# Human bone marrow stromal cells during 28 days of osteogenic differentiation under simulated microgravity or static gravity [1-188 of 1130]

Stromal cells were isolated from bone marrow aspirates of healthy adult donors and expanded in culture. They were then switched to osteogenic medium containing dexamethasone, β-glycerophosphate and ascorbic acid, and sampled at the switch (day 0), at day 8 and at day 28. Half of the cultures were kept on a random positioning machine, which keeps reorienting the samples so that the gravity vector averages out and simulates microgravity. The other half sat on the machine's static support as gravity controls.

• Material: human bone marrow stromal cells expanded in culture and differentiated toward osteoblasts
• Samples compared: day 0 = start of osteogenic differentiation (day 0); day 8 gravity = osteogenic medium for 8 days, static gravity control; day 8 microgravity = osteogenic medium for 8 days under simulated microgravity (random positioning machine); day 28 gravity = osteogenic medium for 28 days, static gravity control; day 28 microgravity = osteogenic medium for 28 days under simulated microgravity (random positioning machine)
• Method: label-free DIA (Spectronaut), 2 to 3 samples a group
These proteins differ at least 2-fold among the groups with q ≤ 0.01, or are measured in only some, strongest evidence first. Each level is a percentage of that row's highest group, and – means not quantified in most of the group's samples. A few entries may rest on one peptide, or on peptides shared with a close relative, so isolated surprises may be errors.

gene_name	description	day 0	day 8 gravity	day 8 microgravity	day 28 gravity	day 28 microgravity
DDX23	Probable ATP-dependent RNA helicase DDX23	100	<1	–	20	14
THRAP3	Thyroid hormone receptor-associated protein 3	100	<1	–	26	21
PLXNA2	Plexin-A2	<1	100	53	<1	<1
FBLN1	Fibulin-1	1	46	51	58	100
CPM	Carboxypeptidase M	<1	29	34	74	100
MARK2	Serine/threonine-protein kinase MARK2	<1	100	75	<1	<1
TNC	Tenascin	2	44	16	76	100
GGT5	Glutathione hydrolase 5 proenzyme	1	16	18	70	100
HTRA1	Serine protease HTRA1	2	74	66	92	100
FBLN2	Fibulin-2	1	14	9	100	71
ASNS	Asparagine synthetase [glutamine-hydrolyzing]	100	11	22	3	3
SOD2	Superoxide dismutase [Mn], mitochondrial	3	100	67	30	19
LIN54	Protein lin-54 homolog	2	100	50	–	–
SYNPO2	Synaptopodin-2	6	90	70	100	97
DAP3	Small ribosomal subunit protein mS29	3	100	64	4	3
ICAM1	Intercellular adhesion molecule 1	4	100	81	51	74
MAOA	Amine oxidase [flavin-containing] A	2	27	16	100	75
COL4A2	Collagen alpha-2(IV) chain	7	61	41	91	100
MARCKS	Myristoylated alanine-rich C-kinase substrate	100	5	1	3	6
ADAMTSL4	ADAMTS-like protein 4	4	97	53	81	100
TGFBI	Transforming growth factor-beta-induced protein ig-h3	6	63	84	70	100
DPYD	Dihydropyrimidine dehydrogenase [NADP(+)]	7	47	47	100	95
ZNF638	Zinc finger protein 638	2	100	93	2	<1
CRYAB	Alpha-crystallin B chain	4	47	47	100	63
ELN	Elastin	5	99	100	61	77
PSAT1	Phosphoserine aminotransferase	100	60	79	13	10
CSRP2	Cysteine and glycine-rich protein 2	5	35	29	100	95
TMEM119	Transmembrane protein 119	38	16	6	100	42
LTBP2	Latent-transforming growth factor beta-binding protein 2	24	25	9	82	100
HMOX1	Heme oxygenase 1	100	14	19	6	8
IGFBP2	Insulin-like growth factor-binding protein 2	4	100	66	77	58
SLC44A1	Choline transporter-like protein 1	69	54	6	100	20
AMY2A/AMY2B	Pancreatic alpha-amylase	3	100	64	47	91
FN1	Fibronectin	7	53	28	58	100
COL6A3	Collagen alpha-3(VI) chain	39	22	10	79	100
PRELP	Prolargin	6	9	4	89	100
CSPG4	Chondroitin sulfate proteoglycan 4	28	31	10	72	100
PALM	Paralemmin-1	4	42	64	87	100
SAMHD1	Deoxynucleoside triphosphate triphosphohydrolase SAMHD1	7	29	22	100	67
SCIN	Scinderin	6	17	16	89	100
SPPL2A	Signal peptide peptidase-like 2A	100	39	4	54	10
AKAP9	A-kinase anchor protein 9	11	6	100	11	7
C10orf90	(E2-independent) E3 ubiquitin-conjugating enzyme FATS	–	100	36	1	–
COL5A1	Collagen alpha-1(V) chain	100	20	7	11	10
PHGDH	D-3-phosphoglycerate dehydrogenase	100	47	55	9	8
C1orf198	Uncharacterized protein C1orf198	10	91	100	67	99
SORBS2	Sorbin and SH3 domain-containing protein 2	12	100	61	89	84
ACIN1	Apoptotic chromatin condensation inducer 1	100	4	–	25	18
TRA2A	Transformer-2 protein homolog alpha	100	6	–	23	13
OR5AC2	Olfactory receptor 5AC2	<1	100	64	14	–
HSPG2	Basement membrane-specific heparan sulfate proteoglycan core protein	9	36	11	100	70
EFHD1	EF-hand domain-containing protein D1	3	62	63	61	100
UTRN	Utrophin	45	52	13	80	100
MCM3	DNA replication licensing factor MCM3	100	6	11	18	19
TM9SF3	Transmembrane 9 superfamily member 3	100	22	5	30	5
COMP	Cartilage oligomeric matrix protein	6	30	19	70	100
KRT18	Keratin, type I cytoskeletal 18	8	89	100	11	18
MCM5	DNA replication licensing factor MCM5	100	4	7	12	15
ACACB	Acetyl-CoA carboxylase 2	2	22	–	100	19
MT-ATP6	ATP synthase F(0) complex subunit a	100	60	10	73	17
LMCD1	LIM and cysteine-rich domains protein 1	6	100	84	53	50
SLC2A3/SLC2A14	Solute carrier family 2, facilitated glucose transporter member 3	100	18	6	37	33
LOXL4	Lysyl oxidase homolog 4	10	45	36	53	100
KRT7	Keratin, type II cytoskeletal 7	10	86	100	22	37
LAMA2	Laminin subunit alpha-2	1	26	41	36	100
NCBP1	Nuclear cap-binding protein subunit 1	28	5	12	100	4
LRP1	Prolow-density lipoprotein receptor-related protein 1	100	44	13	84	80
TP53BP1	TP53-binding protein 1	100	35	8	45	46
MME	Neprilysin	12	57	34	100	82
RBM25	RNA-binding protein 25	100	2	3	31	27
SUSD5	Sushi domain-containing protein 5	7	26	18	100	52
LRP10	Low-density lipoprotein receptor-related protein 10	18	100	–	5	6
COL1A1	Collagen alpha-1(I) chain	100	25	12	11	12
NCL	Nucleolin	100	5	8	27	20
ACSL1	Long-chain-fatty-acid--CoA ligase 1	14	73	43	100	52
PCOLCE	Procollagen C-endopeptidase enhancer 1	100	10	12	10	16
HDHD5	Haloacid dehalogenase-like hydrolase domain-containing 5	8	52	39	84	100
CCN1	CCN family member 1	14	99	100	31	41
COL3A1	Collagen alpha-1(III) chain	100	37	10	11	17
SEC14L2	SEC14-like protein 2	11	53	66	68	100
EIF3C	Eukaryotic translation initiation factor 3 subunit C	100	4	5	30	14
COL12A1	Collagen alpha-1(XII) chain	62	70	13	92	100
LMOD1	Leiomodin-1	13	69	100	79	89
FKBP5	Peptidyl-prolyl cis-trans isomerase FKBP5	9	85	56	100	94
SSRP1	FACT complex subunit SSRP1	100	–	–	12	7
CYBRD1	Plasma membrane ascorbate-dependent reductase CYBRD1	15	40	12	100	36
TEP1	Telomerase protein component 1	5	100	88	36	57
VPS13C	Intermembrane lipid transfer protein VPS13C	100	40	5	36	29
SLC1A5	Neutral amino acid transporter B(0)	100	21	9	24	9
EMILIN1	EMILIN-1	13	46	41	100	92
CNN1	Calponin-1	11	64	42	81	100
SLC7A5	Large neutral amino acids transporter small subunit 1	100	36	19	9	5
VCAN	Versican core protein	8	31	10	100	30
PRKDC	DNA-dependent protein kinase catalytic subunit	100	33	10	52	50
APOL2	Apolipoprotein L2	7	84	38	100	83
BASP1	Brain acid soluble protein 1	100	8	5	12	14
SLC14A1	Urea transporter 1	100	12	11	21	21
SORBS1	Sorbin and SH3 domain-containing protein 1	15	12	25	90	100
H1-5	Histone H1.5	100	6	9	15	20
HSPB1	Heat shock protein beta-1	14	65	50	100	79
CLCN3/CLCN4	H(+)/Cl(-) exchange transporter 3	100	24	11	42	24
TFRC	Transferrin receptor protein 1	100	22	13	20	16
TGFB2	Transforming growth factor beta-2 proprotein	7	66	100	44	35
COL11A1	Collagen alpha-1(XI) chain	13	66	37	80	100
CSF1	Macrophage colony-stimulating factor 1	11	100	59	53	41
PLEKHG5	Pleckstrin homology domain-containing family G member 5	25	3	–	100	–
P4HA3	Prolyl 4-hydroxylase subunit alpha-3	100	3	–	30	40
ACOT1	Acyl-coenzyme A thioesterase 1	15	48	74	51	100
PLEC	Plectin	53	43	9	100	73
DYNC1H1	Cytoplasmic dynein 1 heavy chain 1	100	70	12	98	69
SERPINE2	Glia-derived nexin	100	30	32	17	16
ALDH1B1	Aldehyde dehydrogenase X, mitochondrial	15	51	83	74	100
ATP11C	Phospholipid-transporting ATPase IG	83	64	8	100	28
NPR3	Atrial natriuretic peptide receptor 3	16	75	52	100	71
ANP32B	Acidic leucine-rich nuclear phosphoprotein 32 family member B	100	8	21	30	32
GCLC	Glutamate--cysteine ligase catalytic subunit	11	74	49	100	62
COL8A1	Collagen alpha-1(VIII) chain	14	56	29	100	77
COBLL1	Cordon-bleu protein-like 1	12	61	50	79	100
NPC1	NPC intracellular cholesterol transporter 1	100	16	5	17	7
CADM3	Cell adhesion molecule 3	–	4	6	100	54
NEXN	Nexilin	7	33	44	100	60
TP53I3	Quinone oxidoreductase PIG3	15	65	57	78	100
TFPI2	Tissue factor pathway inhibitor 2	10	100	93	36	49
SH2B1	SH2B adapter protein 1	14	94	88	69	100
SLC2A1	Solute carrier family 2, facilitated glucose transporter member 1	100	23	14	49	18
RPLP2	Large ribosomal subunit protein P2	100	14	15	22	31
SORT1	Sortilin	17	69	52	100	83
MYO1D	Unconventional myosin-Id	15	43	43	99	100
SMOC2	SPARC-related modular calcium-binding protein 2	9	–	–	100	23
A1BG	Alpha-1B-glycoprotein	6	100	78	41	94
TTYH3	Protein tweety homolog 3	100	4	–	–	–
LRRC32	Transforming growth factor beta activator LRRC32	100	5	22	93	93
SLC44A2	Choline transporter-like protein 2	24	41	6	100	33
MACF1	Microtubule actin crosslinking factor 1	49	40	8	100	69
ADARB1	Double-stranded RNA-specific editase 1	17	90	67	100	100
MFSD1	Lysosomal dipeptide transporter MFSD1	100	32	9	43	20
PRPF40A	Pre-mRNA-processing factor 40 homolog A	59	48	100	20	13
ALCAM	CD166 antigen	18	39	43	73	100
ATP1A1	Sodium/potassium-transporting ATPase subunit alpha-1	92	63	18	100	51
ADH1B	All-trans-retinol dehydrogenase [NAD(+)] ADH1B	9	12	13	100	93
WBP11	WW domain-binding protein 11	100	10	17	50	43
ITGA1	Integrin alpha-1	19	44	22	100	72
CEPT1	Choline/ethanolaminephosphotransferase 1	59	67	14	100	58
ATP6V0A1	V-type proton ATPase 116 kDa subunit a 1	100	35	14	48	23
EPG5	Ectopic P granules protein 5 homolog	100	28	10	33	33
TYMP	Thymidine phosphorylase	18	75	79	92	100
DUSP23	Dual specificity protein phosphatase 23	12	38	64	90	100
KEAP1	Kelch-like ECH-associated protein 1	15	100	87	12	15
SRSF11	Serine/arginine-rich splicing factor 11	6	4	100	4	5
ATG9A	Autophagy-related protein 9A	100	49	16	85	64
C3	Complement C3	6	100	71	25	41
COL1A2	Collagen alpha-2(I) chain	100	29	19	21	38
SLC35B2	Adenosine 3'-phospho 5'-phosphosulfate transporter 1	23	6	100	7	3
GRAMD2B	GRAM domain-containing protein 2B	19	75	100	40	44
MT2A/MT1E/MT1G/…	Metallothionein-2	100	16	6	–	–
COL5A2	Collagen alpha-2(V) chain	16	61	100	55	64
CD248	Endosialin	14	63	31	100	80
DCN	Decorin	15	50	53	94	100
THBS2	Thrombospondin-2	100	26	17	48	47
PHLDA1	Pleckstrin homology-like domain family A member 1	100	33	24	9	23
TST	Thiosulfate sulfurtransferase	5	100	65	33	50
RNF123	E3 ubiquitin-protein ligase RNF123	4	98	100	5	6
EOGT	EGF domain-specific O-linked N-acetylglucosamine transferase	18	69	62	96	100
SNRNP70	U1 small nuclear ribonucleoprotein 70 kDa	100	10	15	30	24
SUPT5H	Transcription elongation factor SPT5	100	10	77	48	36
PDLIM1	PDZ and LIM domain protein 1	19	98	87	85	100
YKT6	Synaptobrevin homolog YKT6	35	55	22	88	100
EIF5B	Eukaryotic translation initiation factor 5B	100	10	10	37	25
SLC1A4	Neutral amino acid transporter A	100	10	–	20	11
CMPK1	UMP-CMP kinase	15	59	63	73	100
HNMT	Histamine N-methyltransferase	31	47	13	100	83
MAP1A	Microtubule-associated protein 1A	100	34	14	93	66
ALOX15B	Polyunsaturated fatty acid lipoxygenase ALOX15B	18	49	23	100	63
FABP3	Fatty acid-binding protein, heart	16	27	32	93	100
ABCC4	ATP-binding cassette sub-family C member 4	35	67	16	100	51
AHCTF1	Protein ELYS	100	12	–	25	–
MCTS1	Malignant T-cell-amplified sequence 1	11	100	48	36	36
SLC39A10	Zinc transporter ZIP10	16	90	56	100	83
MFGE8	Lactadherin	18	100	59	91	74
ALDH2	Aldehyde dehydrogenase, mitochondrial	21	71	100	62	78
SCAF4/SCAF8	SR-related and CTD-associated factor 4	100	17	21	39	11
DCXR	L-xylulose reductase	5	59	100	25	87
FNBP1L	Formin-binding protein 1-like	21	96	91	100	99
PLCB3	1-phosphatidylinositol 4,5-bisphosphate phosphodiesterase beta-3	45	100	68	17	18
ACADS	Short-chain specific acyl-CoA dehydrogenase, mitochondrial	16	57	60	86	100
CLN3	Battenin	100	10	11	31	18
HIP1	Huntingtin-interacting protein 1	16	79	53	100	96
SNX18	Sorting nexin-18	22	77	77	74	100

Extracellular matrix proteins such as fibulin-1, tenascin, HTRA1, collagen IV alpha-2 and TGFBI are low at day 0 and climb to their highest levels at day 28. This fits matrix deposition by differentiating osteoblast-lineage cells. The amino acid synthesis enzymes ASNS and PSAT1 are highest at day 0 and fall afterwards, but day-0 cells had been in a different expansion medium, so contrasts with day 0 mix a medium change with differentiation.